## Human plasma extracellular vesicle proteome in visceral leishmaniasis before and after liposomal amphotericin B treatment

Extracellular vesicles were isolated by size exclusion chromatography and ultracentrifugation from pooled plasma of adults with visceral leishmaniasis caused by Leishmania infantum. One pool came from patients with active disease before treatment, and the others came from different patients 1 or 3 months after completing liposomal amphotericin B, the standard antifungal and antileishmanial drug. Vesicle proteins were compared by isobaric-tag mass spectrometry. Each time point is a separate group of patients, not the same people followed over time.

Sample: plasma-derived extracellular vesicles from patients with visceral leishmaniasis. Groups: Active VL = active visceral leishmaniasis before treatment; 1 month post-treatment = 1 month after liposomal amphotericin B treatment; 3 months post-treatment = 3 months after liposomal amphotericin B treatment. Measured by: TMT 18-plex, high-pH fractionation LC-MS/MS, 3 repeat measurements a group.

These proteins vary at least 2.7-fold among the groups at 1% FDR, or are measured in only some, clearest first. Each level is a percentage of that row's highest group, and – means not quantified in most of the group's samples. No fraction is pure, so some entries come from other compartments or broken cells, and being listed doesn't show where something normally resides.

| Gene | Accession | Active VL | 1 month post-treatment | 3 months post-treatment |
| --- | --- | --- | --- | --- |
| SAA2 | P0DJI9 | 100 | 13 | 8 |
| CRP | P02741 | 100 | 19 | 9 |
| LPA | P08519 | 16 | 100 | 14 |
| SLC4A1 | P02730 | 12 | 100 | 42 |
| HBB | P68871 | 100 | 21 | 14 |
| APOE | P02649 | 100 | 37 | 19 |
| SERPINA1 | P01009 | 100 | 15 | 17 |
| WARS1 | P23381 | 100 | 14 | 16 |
| SAA1 | P0DJI8 | 100 | 22 | 20 |
| GP1BB | P13224 | 18 | 100 | 75 |
| CD9 | P21926 | 23 | 45 | 100 |
| SERPINA3 | P01011 | 100 | 37 | 29 |
| ITGB3 | P05106 | 25 | 92 | 100 |
| ITGA2B | P08514 | 30 | 100 | 94 |
| BPIFB1 | Q8TDL5 | 26 | 40 | 100 |
| ANPEP | P15144 | 100 | 74 | 30 |
| ITIH3 | Q06033 | 100 | 44 | 33 |
| CAMP | P49913 | 100 | 29 | 66 |
| HBA1 | P69905 | 100 | 29 | 20 |
| APCS | P02743 | 29 | 93 | 100 |
| MYH9 | P35579 | 37 | 64 | 100 |
| CAVIN2 | O95810 | 27 | 63 | 100 |
| RBP4 | P02753 | 34 | 100 | 79 |
| LRG1 | P02750 | 100 | 46 | 30 |
| FGA | P02671 | 37 | 100 | 51 |
| LCP1 | P13796 | 100 | 37 | 39 |
| ROCK1 | Q13464 | 34 | 88 | 100 |
| PLTP | P55058 | 100 | 45 | 35 |
| ANXA3 | P12429 | 34 | 78 | 100 |
| NT5E | P21589 | 96 | 100 | 26 |
| ANXA11 | P50995 | 25 | 100 | 99 |
| ALPL | P05186 | 100 | 87 | 37 |

Acute-phase proteins, namely serum amyloid A-1 and A-2, C-reactive protein, alpha-1-antitrypsin, alpha-1-antichymotrypsin and LRG1, are highest in active disease and fall after treatment. This fits the systemic inflammation of visceral leishmaniasis. Platelet glycoproteins (GP1BB, ITGA2B, ITGB3) and CD9 are higher after treatment, which may reflect recovery from the low platelet counts typical of the disease; the higher hemoglobin in the active-disease pool may partly come from red-cell material or hemolysis, not from the vesicles themselves. Each group is one pooled sample measured three times, so the replicates show technical, not biological, variation.